**Proteome of extracellular vesicles from human MCF7 breast cancer cells cultured at different serum levels (1 to 252 of 505)**

Extracellular vesicles were enriched by 300 kDa cutoff ultrafiltration with Tween-20 washes from the conditioned medium of MCF7 breast cancer cells. The cells were grown in DMEM containing 0%, 2%, 5% or 10% fetal bovine serum that had been depleted of its own vesicles. Serum-free medium was collected after 24 h and serum-containing media after 48 h, so the serum-free group also differs in collection time. Serum withdrawal starves cells of growth factors and nutrients and is often used in vesicle research to avoid bovine contamination.

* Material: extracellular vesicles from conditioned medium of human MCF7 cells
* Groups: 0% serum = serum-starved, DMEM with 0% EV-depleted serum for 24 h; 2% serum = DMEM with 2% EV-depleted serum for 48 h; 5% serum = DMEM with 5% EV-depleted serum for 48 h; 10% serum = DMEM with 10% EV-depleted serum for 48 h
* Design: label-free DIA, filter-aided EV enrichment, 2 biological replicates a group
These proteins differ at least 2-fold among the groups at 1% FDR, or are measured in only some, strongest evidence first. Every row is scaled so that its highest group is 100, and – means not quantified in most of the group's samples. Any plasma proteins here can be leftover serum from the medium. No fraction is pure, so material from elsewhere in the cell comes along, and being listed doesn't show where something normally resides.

| symbol | 0% serum | 2% serum | 5% serum | 10% serum |
| --- | --- | --- | --- | --- |
| LOXL1 | 3 | 61 | 93 | 100 |
| FBP2 | 100 | 7 | 2 | – |
| UBE2V1 | 100 | 6 | – | 2 |
| TFPI | 5 | 67 | 97 | 100 |
| ZDHHC20 | 4 | 62 | 58 | 100 |
| DDX39B | 100 | 6 | 6 | 7 |
| NT5E | 6 | 76 | 76 | 100 |
| UBA1 | 100 | 7 | 6 | 9 |
| NPNT | 5 | 69 | 100 | 65 |
| ARCN1 | 100 | 13 | 7 | 3 |
| MGP | 4 | 59 | 100 | 92 |
| TRIM28 | 100 | 16 | 6 | 16 |
| VCP | 100 | 9 | 8 | 7 |
| ITGA6 | 7 | 88 | 87 | 100 |
| CRLF1 | 5 | 42 | 70 | 100 |
| STX4 | 7 | 100 | 61 | 74 |
| UBA2 | 100 | 5 | – | 9 |
| IGF1R | 7 | 82 | 76 | 100 |
| ITGA3 | 7 | 100 | 95 | 100 |
| UBE2N | 100 | 7 | 10 | 8 |
| MARCKSL1 | 7 | 57 | 78 | 100 |
| LDHA | 100 | 12 | 10 | 7 |
| PCBP2 | 100 | 8 | 3 | 10 |
| FASN | 100 | 8 | 8 | 9 |
| PCBP1 | 100 | 8 | 8 | 8 |
| ATP2B1 | 8 | 85 | 70 | 100 |
| TACSTD2 | 8 | 100 | 85 | 86 |
| FAM234A | 6 | 75 | 53 | 100 |
| CHMP4A | 8 | 100 | 64 | 95 |
| ISOC1 | 100 | 5 | – | – |
| IGFBP5 | 7 | 100 | 55 | 47 |
| USP5 | 100 | 9 | – | 8 |
| XRCC5 | 100 | 7 | 9 | 8 |
| CORO1B | 100 | 12 | 8 | 4 |
| SEC24C | 100 | – | – | 5 |
| FUBP1 | 100 | 9 | 5 | 8 |
| CDH1 | 8 | 86 | 100 | 97 |
| FLNB | 100 | 13 | 9 | 9 |
| ACTR1A | 100 | – | 5 | – |
| MTHFD1 | 100 | 8 | 10 | 12 |
| ATP1A1 | 9 | 90 | 90 | 100 |
| ATP1B3 | 9 | 97 | 84 | 100 |
| VANGL1 | 9 | 100 | 75 | 68 |
| ITGB1 | 9 | 85 | 87 | 100 |
| FBP1 | 100 | 7 | 6 | 5 |
| SLC3A2 | 9 | 84 | 80 | 100 |
| CRIP2 | 9 | 32 | 43 | 100 |
| CD47 | 9 | 87 | 89 | 100 |
| ABCC1 | 8 | 100 | 65 | 99 |
| ATP1B1 | 9 | 86 | 80 | 100 |
| MCM6 | 100 | – | 7 | 8 |
| ADAM15 | 9 | 76 | 71 | 100 |
| SCARB1 | 9 | 73 | 83 | 100 |
| SND1 | 100 | 10 | 11 | 10 |
| NQO1 | 100 | 24 | 7 | 22 |
| CD55 | 9 | 77 | 85 | 100 |
| G6PD | 100 | 10 | 9 | 10 |
| RACK1 | 100 | 13 | 10 | 10 |
| H2AZ1/H2AZ2 | 9 | 23 | 35 | 100 |
| ACTB/ACTG1 | 100 | 10 | 10 | 11 |
| NCSTN | 10 | 77 | 81 | 100 |
| SF3B3 | 100 | 11 | 10 | 17 |
| BSG | 10 | 98 | 82 | 100 |
| LTBP1 | 9 | 75 | 92 | 100 |
| SLC44A2 | 10 | 100 | 78 | 98 |
| FLNA | 100 | 11 | 10 | 11 |
| IGSF3 | 9 | 96 | 64 | 100 |
| PODXL | 10 | 76 | 58 | 100 |
| CD58 | 11 | 82 | 77 | 100 |
| RNPEP | 100 | 10 | – | 6 |
| HK1 | 100 | 11 | 3 | 5 |
| MCM2 | 100 | 9 | 13 | 17 |
| EEF2 | 100 | 11 | 13 | 11 |
| MAP2K2 | 7 | – | 100 | – |
| GOLGA7 | 9 | 85 | 85 | 100 |
| RALB | 7 | 100 | 97 | 60 |
| FREM2 | 100 | 12 | 6 | 4 |
| PTBP1 | 100 | 9 | 7 | 7 |
| TUBB4B | 100 | 10 | 6 | 6 |
| PRDX6 | 100 | 7 | 11 | 9 |
| UGDH | 100 | 12 | 12 | 13 |
| SYT1 | 11 | 100 | 71 | 86 |
| PRPS1 | 100 | – | – | 7 |
| ATIC | 100 | 8 | 12 | 10 |
| DKK1 | 7 | 92 | 100 | 81 |
| F13A1 | 4 | 18 | – | 100 |
| CHP1 | 9 | 89 | 71 | 100 |
| GPRC5C | 10 | 100 | 87 | 97 |
| PLXNB2 | 10 | 93 | 96 | 100 |
| DARS1 | 100 | 12 | 10 | 17 |
| VPS29 | 100 | 8 | 9 | 11 |
| CAP1 | 100 | 10 | 10 | 16 |
| PSMD13 | 100 | 18 | 8 | 15 |
| CHMP4B | 10 | 100 | 89 | 85 |
| TPBG | 6 | 100 | 66 | 89 |
| CLTC | 100 | 15 | 12 | 19 |
| STOM | 12 | 97 | 87 | 100 |
| H1-5 | 8 | 49 | 55 | 100 |
| PSMD2 | 100 | 12 | 14 | 20 |
| PA2G4 | 100 | 18 | 10 | 12 |
| EEF1A2 | 100 | 16 | – | 7 |
| TUBB | 100 | 15 | 13 | 14 |
| PCNA | 100 | 8 | – | 5 |
| HCFC1 | 100 | – | – | 7 |
| SLC5A6 | 10 | 62 | 83 | 100 |
| GARS1 | 100 | – | – | 8 |
| LXN | 100 | 5 | 5 | – |
| DDX6 | 100 | 8 | 15 | 19 |
| RPL21 | 100 | 14 | 5 | 86 |
| F10 | 5 | 52 | 75 | 100 |
| ACTN4 | 100 | 11 | 11 | 7 |
| ERP29 | 100 | – | 17 | 5 |
| PGK1 | 100 | 13 | 16 | 16 |
| PRPF19 | 100 | 18 | 12 | 14 |
| DNAJC8 | 100 | – | – | 5 |
| RALA | 8 | 80 | 100 | 57 |
| CCT5 | 100 | 12 | 11 | 15 |
| FKBP4 | 100 | 13 | 17 | 16 |
| SLC44A1 | 9 | 93 | 83 | 100 |
| HMBS | 100 | – | – | 8 |
| MVD | 100 | 17 | 7 | – |
| ADAMTS19 | 10 | 87 | 89 | 100 |
| CHMP2B | 12 | 91 | 62 | 100 |
| ARL3 | 100 | 14 | 7 | – |
| WDR1 | 100 | 14 | 14 | 16 |
| RUVBL1 | 100 | 14 | 14 | 18 |
| SHMT1 | 100 | 11 | – | 19 |
| IGSF8 | 12 | 84 | 77 | 100 |
| CHMP4C | 10 | 100 | 98 | 95 |
| AP1G1 | 100 | 10 | – | 8 |
| WARS1 | 100 | – | – | 8 |
| CST3 | 10 | 20 | 100 | 92 |
| SARS1 | 100 | 8 | – | 15 |
| TRA2A | 100 | 47 | 9 | 11 |
| CCT6A | 100 | 14 | 15 | 15 |
| XRCC6 | 100 | 15 | 10 | 13 |
| THSD4 | 13 | 64 | 89 | 100 |
| EIF2S1 | 100 | 16 | 14 | 14 |
| CA12 | 10 | 94 | – | 100 |
| ADAM10 | 15 | 100 | 84 | 96 |
| PXDN | 12 | 100 | 87 | 71 |
| PSMC3 | 100 | – | 9 | – |
| PAFAH1B3 | 100 | 9 | 12 | 20 |
| YWHAB | 100 | 18 | 17 | 15 |
| CHMP5 | 12 | 96 | 80 | 100 |
| ACTL6A | 100 | 10 | – | 8 |
| UGP2 | 100 | 9 | – | – |
| CFI | 9 | 39 | 59 | 100 |
| GAA | 100 | 12 | 16 | 8 |
| ACTR2 | 100 | 12 | – | – |
| MYOF | 14 | 73 | 75 | 100 |
| EIF3L | 100 | 10 | 18 | 13 |
| PSMC5 | 100 | 15 | 10 | 22 |
| TMEM30B | 10 | 83 | 49 | 100 |
| CCT3 | 100 | 14 | 17 | 16 |
| GDF15 | 14 | 49 | 65 | 100 |
| SLC7A5 | 11 | 87 | 65 | 100 |
| GPRC5A | 15 | 100 | 50 | 77 |
| ITGA2 | 14 | 97 | 84 | 100 |
| ANGPTL4 | 10 | 68 | 87 | 100 |
| LIN7C | 16 | 95 | 79 | 100 |
| COPB2 | 100 | 16 | 16 | 15 |
| SPTBN1 | 100 | 21 | – | 11 |
| YY1 | 14 | 14 | 41 | 100 |
| EPRS1 | 100 | 14 | 12 | 19 |
| PROM2 | 9 | 94 | 100 | 95 |
| PSMD11 | 100 | 20 | 14 | 16 |
| RUVBL2 | 100 | 20 | 13 | 28 |
| GFPT1 | 100 | 12 | – | – |
| FABP4 | 11 | 30 | 100 | 77 |
| ITGAV | 14 | 82 | 77 | 100 |
| SLC12A2 | 16 | 90 | 97 | 100 |
| NAMPT | 100 | 13 | 9 | – |
| NOMO3/NOMO1/NOMO2 | 100 | – | – | 13 |
| RPL28 | 100 | 19 | 13 | 21 |
| PRMT1 | 100 | 14 | 11 | 13 |
| CORO1C | 100 | 29 | – | 9 |
| HNRNPH1 | 100 | 20 | 14 | 13 |
| AARS1 | 100 | 9 | – | 9 |
| TCP1 | 100 | 11 | 12 | 15 |
| PLEC | 100 | 20 | 26 | 16 |
| NSF | 100 | – | – | 10 |
| CLIC3 | 100 | 12 | – | 11 |
| EIF4A3 | 100 | 12 | 12 | 11 |
| CXCL12 | 11 | 100 | 74 | 90 |
| CCDC124 | 18 | 78 | 100 | 97 |
| ATP6V1B2 | 100 | 13 | 11 | – |
| HSPH1 | 100 | 40 | – | 9 |
| LAMB2 | 100 | 20 | – | 10 |
| SORD | 100 | – | 10 | – |
| BUB3 | 100 | 19 | 12 | 19 |
| HSPA1A/HSPA1B | 100 | 17 | 19 | 20 |
| ARPC2 | 100 | 12 | – | – |
| PSMC6 | 100 | 10 | – | 18 |
| SLC7A2 | 13 | 89 | 65 | 100 |
| SLC2A1 | 15 | 90 | 100 | 91 |
| CSRP1 | 12 | 44 | 52 | 100 |
| MUC1 | 12 | 67 | 70 | 100 |
| SUPT16H | 100 | 38 | 11 | 15 |
| NPEPPS | 100 | 18 | 20 | 13 |
| EIF4A1 | 100 | 22 | 18 | 17 |
| SARNP | 16 | 84 | 100 | 82 |
| CD151 | 17 | 100 | 88 | 97 |
| RAB35 | 18 | 94 | 80 | 100 |
| KARS1 | 100 | 12 | 9 | 9 |
| CHMP1A | 12 | 100 | 99 | 89 |
| PSMC2 | 100 | 10 | 17 | 15 |
| NANS | 100 | 11 | 10 | 10 |
| RARS1 | 100 | 22 | 16 | 14 |
| TKT | 100 | 20 | 22 | 14 |
| PTGFRN | 16 | 100 | 85 | 94 |
| PAXX | 100 | – | 11 | – |
| AP1B1 | 100 | 15 | 20 | 13 |
| EIF2S3 | 100 | 23 | 13 | 20 |
| TRA2B | 100 | 90 | 11 | 16 |
| PGP | 100 | 11 | – | 10 |
| CAPZB | 100 | 20 | 21 | 14 |
| SNX27 | 100 | – | – | 11 |
| PRMT5 | 100 | 15 | 22 | 20 |
| CNDP2 | 100 | 14 | 19 | 23 |
| ARPC1A | 100 | 10 | – | 23 |
| ADRM1 | 100 | – | 12 | 28 |
| DHX15 | 100 | 20 | 13 | 18 |
| PAPSS2 | 100 | 14 | 18 | 24 |
| TUBA1C | 100 | 20 | 15 | 20 |
| MARS1 | 100 | 20 | – | 15 |
| PAK2 | 100 | 28 | – | 14 |
| TFG | 100 | – | 12 | 12 |
| SLC38A1 | 17 | 74 | 65 | 100 |
| MAPK3 | 100 | 16 | 11 | 29 |
| GAPDH | 100 | 22 | 16 | 15 |
| LSR | 18 | 100 | 90 | 98 |
| AP1M2 | 100 | 13 | – | – |
| RNH1 | 100 | 15 | 22 | 14 |
| HNRNPF | 100 | 21 | 11 | 14 |
| ACTR3 | 100 | 24 | 21 | 18 |
| F11R | 17 | 86 | 86 | 100 |
| ENO1 | 100 | 20 | 24 | 18 |
| KHSRP | 100 | 19 | 15 | 15 |
| MCM7 | 100 | 15 | 24 | 14 |
| EEF1A1/EEF1A1P5 | 100 | 21 | 19 | 23 |
| YWHAH | 100 | 17 | 12 | 14 |
| KIFBP | 100 | – | – | 11 |
| CCT7 | 100 | 18 | 19 | 19 |
| CEMIP2 | 16 | 100 | 74 | 80 |
| SLC6A14 | 12 | 88 | 53 | 100 |
| CSDE1 | 100 | – | 12 | 18 |
| LAMC1 | 100 | 20 | – | 15 |
| CCT8 | 100 | 15 | 18 | 16 |
| GNAI3 | 19 | 89 | 80 | 100 |
| SNAP23 | 15 | 80 | 80 | 100 |
| NUDT21 | 100 | 15 | – | – |

Vesicles from serum-free cultures are richer in cytosolic and RNA-binding proteins such as UBA1, VCP, LDHA, FASN, PCBP1, PCBP2, HNRNPF and ribosomal proteins. Serum-supplemented cultures instead yield more membrane and secreted proteins, including integrins ITGA3 and ITGA6, NT5E, IGF1R, the ESCRT component CHMP4A, LOXL1 and TFPI. Part of the cytosolic signal under starvation may come from contents released by stressed or dying cells rather than from vesicle cargo, and the shorter collection time for the serum-free group is a further difference.